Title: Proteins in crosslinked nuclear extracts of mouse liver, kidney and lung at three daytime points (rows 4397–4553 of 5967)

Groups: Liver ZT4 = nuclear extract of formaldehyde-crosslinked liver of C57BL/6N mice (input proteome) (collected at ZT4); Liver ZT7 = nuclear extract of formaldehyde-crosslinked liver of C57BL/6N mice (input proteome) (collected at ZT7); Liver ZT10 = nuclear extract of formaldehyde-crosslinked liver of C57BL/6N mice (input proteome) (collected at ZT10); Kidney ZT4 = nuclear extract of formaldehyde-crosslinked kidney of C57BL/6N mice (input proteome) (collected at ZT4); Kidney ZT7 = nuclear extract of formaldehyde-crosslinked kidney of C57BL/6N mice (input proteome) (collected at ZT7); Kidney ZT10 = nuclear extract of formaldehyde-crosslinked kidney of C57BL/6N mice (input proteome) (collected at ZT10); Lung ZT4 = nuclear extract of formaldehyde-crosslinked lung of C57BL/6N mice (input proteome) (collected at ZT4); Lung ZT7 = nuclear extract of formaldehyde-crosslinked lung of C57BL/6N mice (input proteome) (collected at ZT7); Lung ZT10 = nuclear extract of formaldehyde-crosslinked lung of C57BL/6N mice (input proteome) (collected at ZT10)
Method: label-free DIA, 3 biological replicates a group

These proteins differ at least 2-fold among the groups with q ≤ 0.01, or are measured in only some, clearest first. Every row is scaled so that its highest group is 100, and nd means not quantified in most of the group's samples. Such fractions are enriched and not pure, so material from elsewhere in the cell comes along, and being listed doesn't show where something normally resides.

Gene	Protein id	Description	Liver ZT4	Liver ZT7	Liver ZT10	Kidney ZT4	Kidney ZT7	Kidney ZT10	Lung ZT4	Lung ZT7	Lung ZT10
Sf3a3	Q9D554	Splicing factor 3A subunit 3	98	100	53	72	81	35	59	52	60
Aox1	O54754	Aldehyde oxidase 1	32	30	100	nd	nd	nd	24	16	21
Cnot11	Q9CWN7	CCR4-NOT transcription complex subunit 11	49	100	67	31	44	50	59	72	73
Cbx7	Q8VDS3	Chromobox protein homolog 7	nd	nd	nd	100	70	23	nd	nd	nd
Necap1	Q9CR95	Adaptin ear-binding coat-associated protein 1	49	80	99	100	96	35	51	65	53
Dhx58	Q99J87	ATP-dependent RNA helicase DHX58	81	74	100	nd	nd	nd	nd	39	nd
Pphln1	Q8K2H1	Periphilin-1	80	96	39	100	96	48	34	42	48
Arpc2	Q9CVB6	Actin-related protein 2/3 complex subunit 2	39	56	64	44	47	98	100	93	81
Pik3ca	P42337	Phosphatidylinositol 4,5-bisphosphate 3-kinase catalytic subunit alpha isoform	38	62	91	27	49	74	100	70	98
Dnm3	Q8BZ98	Dynamin-3	32	41	42	18	30	54	60	58	100
Arhgef11	E9Q0A3	Isoform of Q68FM7, Rho guanine nucleotide exchange factor (GEF) 11	47	56	52	45	46	49	80	75	100
Ifih1	Q8R5F7	Interferon-induced helicase C domain-containing protein 1	82	91	100	nd	29	42	45	53	66
Commd9	Q8K2Q0	COMM domain-containing protein 9	44	57	30	100	75	52	32	30	30
Snrpb	P27048	Small nuclear ribonucleoprotein-associated protein B	42	100	45	42	40	75	27	29	35
Actl6a	Q9Z2N8	Actin-like protein 6A	50	57	45	41	61	63	96	85	100
Rpusd2	Q149F1	Pseudouridylate synthase RPUSD2	25	39	59	nd	60	100	81	73	37
Lipc	P27656	Hepatic triacylglycerol lipase	55	85	100	25	nd	nd	nd	nd	nd
Abhd3	Q91ZH7	Phospholipase ABHD3	38	72	96	26	31	100	nd	nd	nd
Eif4b	Q8BGD9	Eukaryotic translation initiation factor 4B	100	86	91	84	87	52	42	40	45
Polrmt	Q8BKF1	DNA-directed RNA polymerase, mitochondrial	44	46	72	52	63	100	23	18	nd
Fermt1	P59113	Fermitin family homolog 1	nd	nd	nd	23	32	100	nd	nd	nd
Fam25a	Q8CF02	Protein FAM25A	68	80	100	30	18	22	44	nd	30
Cstf2	Q8BIQ5	Cleavage stimulation factor subunit 2	100	97	52	93	83	35	60	50	64
Taf12	Q8VE65	Transcription initiation factor TFIID subunit 12	85	73	22	100	71	36	51	58	48
Tpd52l2	Q9CYZ2	Tumor protein D54	32	30	38	89	52	37	100	98	67
Man1c1	Q6NXK9	alpha-1,2-Mannosidase	80	nd	nd	54	40	27	100	99	87
Sbspon	Q3UPR9	Somatomedin-B and thrombospondin type-1 domain-containing protein	nd	nd	nd	100	45	32	89	57	65
Ap2a1	P17426	AP-2 complex subunit alpha-1	33	54	57	27	39	55	71	75	100
Ints12	Q9D168	Integrator complex subunit 12	97	100	47	84	90	48	32	31	37
Hspa5	P20029	Endoplasmic reticulum chaperone BiP	100	76	74	62	45	31	75	79	56
Rangrf	Q9JIB0	Ran guanine nucleotide release factor	nd	27	nd	100	81	58	67	58	49
Ifrd2	Q9D8U0	Interferon-related developmental regulator 2	77	81	100	nd	19	61	nd	32	nd
Ap1s1	P61967	AP-1 complex subunit sigma-1A	19	41	46	52	56	100	33	37	39
Gns	Q8BFR4	N-acetylglucosamine-6-sulfatase	28	nd	36	100	63	33	nd	58	41
Dpy19l1	A6X919	Protein C-mannosyl-transferase DPY19L1	38	100	51	27	25	60	73	92	47
Rapgef3	Q8VCC8	Rap guanine nucleotide exchange factor 3	nd	nd	nd	66	55	100	47	50	67
Rcor3	Q6PGA0	REST corepressor 3	56	76	26	100	80	57	67	46	78
Polg2	Q9QZM2	DNA polymerase subunit gamma-2	100	70	96	62	67	84	37	nd	nd
Cxcl12	P40224	Stromal cell-derived factor 1	49	53	50	71	28	52	100	84	91
Trim26	Q99PN3	Tripartite motif-containing protein 26	63	92	100	31	34	38	56	60	48
Akap10	O88845	A-kinase anchor protein 10, mitochondrial	30	47	46	66	78	100	71	66	87
Rnf20	Q5DTM8	E3 ubiquitin-protein ligase BRE1A	100	88	56	75	91	80	55	43	63
Kmt2b	O08550	Histone-lysine N-methyltransferase 2B	67	100	89	39	52	39	79	67	99
Rab3d	P35276	Ras-related protein Rab-3D	52	100	29	nd	nd	21	24	43	37
Trappc10	Q3TLI0	Trafficking protein particle complex subunit 10	nd	33	54	75	83	100	85	76	85
Gm55359	A0A2I3BQS8	Predicted gene, 55359	49	42	58	100	60	69	nd	20	nd
Hmgn1	P18608	Non-histone chromosomal protein HMG-14	60	21	83	100	46	44	59	66	64
Plekhg1	A0A5F8MPP0	Pleckstrin homology domain containing, family G (with RhoGef domain) member 1	nd	nd	29	51	51	32	86	65	100
Slc12a7	Q9WVL3	Solute carrier family 12 member 7	28	41	32	50	54	100	31	40	35
Slc30a1	Q60738	Proton-coupled zinc antiporter SLC30A1	37	52	54	40	36	79	100	98	89
Wdr47	Q8CGF6	WD repeat-containing protein 47	nd	nd	nd	44	40	58	80	80	100
Clp1	Q99LI9	Polyribonucleotide 5'-hydroxyl-kinase Clp1	52	100	57	39	50	73	31	34	33
Pcsk5	Q04592	Proprotein convertase subtilisin/kexin type 5	nd	14	nd	100	32	16	nd	nd	51
Znrd2	P56873	Protein ZNRD2	53	76	65	99	100	38	33	41	30
Tubg1	P83887	Tubulin gamma-1 chain	42	68	64	46	67	50	96	94	100
Shroom2	A2ALU4	Protein Shroom2	82	100	55	52	61	44	73	63	89
Abcb11	Q9QY30	Bile salt export pump	55	80	100	68	55	56	23	19	28
Nab1	Q61122	NGFI-A-binding protein 1	99	100	93	36	52	60	56	59	58
Dnajc9	Q91WN1	DnaJ homolog subfamily C member 9	27	25	31	80	61	45	100	75	68
Vps36	Q91XD6	Vacuolar protein-sorting-associated protein 36	33	46	52	48	44	100	49	43	37
Med30	Q9CQI9	Mediator of RNA polymerase II transcription subunit 30	32	38	51	100	69	25	51	60	57
Clic6	Q8BHB9	Chloride intracellular channel protein 6	nd	nd	nd	24	21	nd	100	84	61
Amot	Q8VHG2	Angiomotin	47	47	nd	57	100	63	27	nd	47
Ablim2	Q8BL65	Actin-binding LIM protein 2	20	38	100	nd	29	nd	79	57	73
Cd177	Q8R2S8	CD177 antigen	nd	nd	nd	nd	nd	nd	63	100	27
Nup35	Q8R4R6	Nucleoporin NUP35	71	97	40	100	85	44	42	42	57
Pwp2	Q8BU03	Periodic tryptophan protein 2 homolog	82	100	95	23	66	63	nd	nd	nd
P4ha2	Q60716	Prolyl 4-hydroxylase subunit alpha-2	nd	nd	nd	39	36	58	53	100	65
Rars1	Q9D0I9	Arginine--tRNA ligase, cytoplasmic	52	75	100	26	35	58	39	37	41
Hmox1	P14901	Heme oxygenase 1	98	100	99	75	87	82	48	53	44
Sgce	O70258	Epsilon-sarcoglycan	100	nd	nd	nd	12	nd	73	72	69
Hnrnpc	Q9Z204	Heterogeneous nuclear ribonucleoproteins C1/C2	87	100	52	75	72	63	46	42	46
Eif2b5	Q8CHW4	Translation initiation factor eIF2B subunit epsilon	47	100	78	35	45	73	39	44	32
Ddx3x	Q62167	ATP-dependent RNA helicase DDX3X	87	100	83	61	68	64	56	49	62
Llph	Q9D945	Protein LLP homolog	40	69	36	88	100	nd	36	27	43
Phospho1	Q8R2H9	Phosphoethanolamine/phosphocholine phosphatase	nd	77	46	58	33	43	88	100	68
Zfr	O88532	Zinc finger RNA-binding protein	97	100	76	48	73	58	43	45	43
Bco2	Q99NF1	Carotenoid-cleaving dioxygenase, mitochondrial	87	59	100	27	20	nd	nd	nd	nd
Apon	G3X9D6	Apolipoprotein N	43	51	57	85	48	27	91	100	52
Ergic1	Q9DC16	Endoplasmic reticulum-Golgi intermediate compartment protein 1	57	69	64	58	45	54	83	100	85
2900026A02Rik	A0A1B0GR85	Isoform of Q8BRV5, RIKEN cDNA 2900026A02 gene	88	100	74	63	76	59	45	43	46
Taf5	Q8C092	Transcription initiation factor TFIID subunit 5	100	84	52	43	65	50	81	66	79
Bcs1l	Q9CZP5	Mitochondrial chaperone BCS1	58	31	100	31	31	78	29	46	47
Tasor	Q69ZR9	Protein TASOR	79	100	58	39	45	51	34	43	62
Xpo5	Q924C1	Exportin-5	40	63	44	27	35	100	28	39	39
Cdk11b	P24788	Cyclin-dependent kinase 11B	100	86	50	64	75	48	46	40	46
Vps26c	O35075	Vacuolar protein sorting-associated protein 26C	27	58	59	45	58	100	53	46	51
Carnmt1	Q80UY1	Carnosine N-methyltransferase	52	52	100	26	30	65	84	60	55
Adamts17	D3YX90	Isoform of E9Q4D1, A disintegrin-like and metallopeptidase (reprolysin type) with thrombospondin type 1 motif, 17	nd	nd	29	nd	nd	nd	79	53	100
Cpm	Q80V42	Carboxypeptidase M	nd	nd	nd	100	74	51	87	97	74
Masp1	P98064	Mannan-binding lectin serine protease 1	77	85	100	46	nd	nd	43	52	35
Sp3	O70494	Transcription factor Sp3	55	66	29	86	96	41	66	89	100
Pfkfb2	P70265	6-phosphofructo-2-kinase/fructose-2,6-bisphosphatase 2	56	25	34	31	43	72	100	83	78
Ahdc1	Q6PAL7	Transcription factor Gibbin	90	75	45	61	100	63	38	36	46
Trmt1l	A2RSY6	tRNA (guanine(27)-N(2))-dimethyltransferase	42	94	100	26	55	66	37	37	56
Cnot9	Q9JKY0	CCR4-NOT transcription complex subunit 9	67	100	57	46	53	36	59	73	88
Adap2	Q8R2V5	Arf-GAP with dual PH domain-containing protein 2	55	57	75	43	46	100	31	24	31
Rabggtb	P53612	Geranylgeranyl transferase type-2 subunit beta	24	30	100	28	43	81	47	49	21
Eral1	Q9CZU4	GTPase Era, mitochondrial	34	40	52	57	46	100	nd	26	nd
Slc25a35	Q5SWT3	Solute carrier family 25 member 35	nd	nd	nd	35	38	100	39	46	34
Psma6	Q9QUM9	Proteasome subunit alpha type-6	62	80	100	56	47	84	72	92	65
Meis1	Q60954	Homeobox protein Meis1	nd	nd	nd	100	64	45	75	65	68
Hsp90aa1	P07901	Heat shock protein HSP 90-alpha	44	42	65	55	70	64	95	100	68
Kif1b	Q60575	Kinesin-like protein KIF1B	91	85	100	39	39	67	86	76	83
P3h2	Q8CG71	Prolyl 3-hydroxylase 2	nd	nd	nd	62	38	100	nd	nd	nd
Clec3b	P43025	Tetranectin	49	nd	55	63	53	24	100	34	48
Fut11	Q8BHC9	GDP-fucose protein O-fucosyltransferase 4	nd	nd	25	44	36	25	75	100	45
Fen1	P39749	Flap endonuclease 1	41	54	52	47	59	48	100	67	74
Utp6	Q8VCY6	U3 small nucleolar RNA-associated protein 6 homolog	69	100	99	32	48	32	45	27	28
Fam104a	A2A6P4	Family with sequence similarity 104, member A	100	77	66	72	55	35	30	26	31
Mlkl	Q9D2Y4	Mixed lineage kinase domain-like protein	48	50	100	nd	nd	23	37	42	34
Brd2	Q7JJ13	Bromodomain-containing protein 2	65	86	38	75	100	60	60	46	63
Fbxo4	Q8CHQ0	F-box only protein 4	nd	60	79	31	55	46	83	100	77
Pcf11	G3X9Z4	Pre-mRNA cleavage complex 2 protein Pcf11	100	95	43	57	69	33	41	32	53
Rps27	Q6ZWU9	Small ribosomal subunit protein eS27	53	100	90	23	34	42	46	36	48
Serpinc1	P32261	Antithrombin-III	79	59	93	100	64	36	62	62	54
Hrg	Q9ESB3	Histidine-rich glycoprotein	53	77	62	86	37	46	85	100	62
Synj2bp	Q9D6K5	Synaptojanin-2-binding protein	100	67	67	52	36	36	48	41	38
Ptbp2	Q91Z31	Polypyrimidine tract-binding protein 2	95	100	82	84	75	63	45	36	71
Clns1a	Q61189	Methylosome subunit pICln	34	31	42	66	62	29	74	100	61
Parp3	Q3ULW8	Protein mono-ADP-ribosyltransferase PARP3	58	49	100	25	34	68	89	69	84
Copg1	Q9QZE5	Coatomer subunit gamma-1	68	91	100	33	44	93	38	42	49
Clasrp	Q8CFC7	CLK4-associating serine/arginine rich protein	96	100	40	55	76	54	35	nd	56
Orai1	Q8BWG9	Calcium release-activated calcium channel protein 1	nd	33	nd	nd	nd	52	66	100	64
Pex3	Q9QXY9	Peroxisomal biogenesis factor 3	65	51	100	27	37	70	28	25	35
Psmb9	P28076	Proteasome subunit beta type-9	47	25	64	nd	nd	nd	75	100	82
Exoc2	Q9D4H1	Exocyst complex component 2	22	37	35	38	50	100	64	60	75
Alg9	Q8VDI9	Alpha-1,2-mannosyltransferase ALG9	47	65	100	42	23	53	58	59	54
Sgta	Q8BJU0	Small glutamine-rich tetratricopeptide repeat-containing protein alpha	42	31	42	67	82	38	94	100	60
Sos1	Q62245	Son of sevenless homolog 1	68	100	93	37	47	68	42	40	64
Saa4	P31532	Serum amyloid A-4 protein	nd	nd	nd	100	62	nd	80	93	43
Taf7	Q9R1C0	Transcription initiation factor TFIID subunit 7	64	85	34	100	80	25	56	50	54
Isy1	Q69ZQ2	Pre-mRNA-splicing factor ISY1 homolog	69	100	34	85	68	34	28	32	32
Prps2	Q9CS42	Ribose-phosphate pyrophosphokinase 2	38	53	57	48	41	100	55	60	38
Ints5	Q8CHT3	Integrator complex subunit 5	74	100	57	34	49	57	36	34	48
Srsf4	Q8VE97	Serine/arginine-rich splicing factor 4	96	100	66	82	95	60	43	48	73
Fbxo6	Q9QZN4	F-box only protein 6	58	88	100	33	36	62	86	93	92
Brox	Q8K2Q7	BRO1 domain-containing protein BROX	39	59	74	35	36	100	76	63	55
Pik3c2a	Q61194	Phosphatidylinositol 4-phosphate 3-kinase C2 domain-containing subunit alpha	31	55	54	50	56	100	41	45	62
Aebp1	Q640N1	Adipocyte enhancer-binding protein 1	nd	nd	28	87	63	56	91	94	100
Eps8l2	Q99K30	Epidermal growth factor receptor kinase substrate 8-like protein 2	52	65	49	80	100	72	79	84	92
Ube2d3	P61079	Ubiquitin-conjugating enzyme E2 D3	34	37	54	83	93	34	95	100	68
Tcea3	P23881	Transcription elongation factor A protein 3	100	82	99	33	45	30	nd	nd	nd
Dda1	Q9D9Z5	DET1- and DDB1-associated protein 1	55	51	31	100	73	36	34	31	25
Pabpn1	Q8CCS6	Polyadenylate-binding protein 2	84	77	30	100	72	31	35	37	38
Snrpa1	P57784	U2 small nuclear ribonucleoprotein A'	88	100	29	75	56	29	29	34	32
Ncoa3	O09000	Nuclear receptor coactivator 3	45	37	47	76	100	53	60	61	73
Bola3	Q8CEI1	BolA-like protein 3	25	24	59	100	64	35	25	24	nd
Selenof	Q9ERR7	Selenoprotein F	42	30	22	49	29	26	54	100	58
Sccpdh	Q8R127	Saccharopine dehydrogenase-like oxidoreductase	nd	nd	41	29	44	82	89	88	100
Ube4a	E9Q735	Ubiquitin conjugation factor E4 A	84	99	100	54	75	94	41	52	50
Poll	Q9QXE2	DNA polymerase lambda	nd	65	nd	60	42	37	64	100	81
Arhgap24	Q8C4V1	Rho GTPase-activating protein 24	17	59	nd	95	100	42	29	25	38
Fus	P56959	RNA-binding protein FUS	68	73	41	100	91	29	69	66	82
Bop1	P97452	Ribosome biogenesis protein BOP1	100	92	95	27	50	51	41	57	56
Man2b2	O54782	Epididymis-specific alpha-mannosidase	100	61	86	86	45	31	36	nd	nd
Ring1	O35730	E3 ubiquitin-protein ligase RING1	64	83	36	100	100	42	49	52	63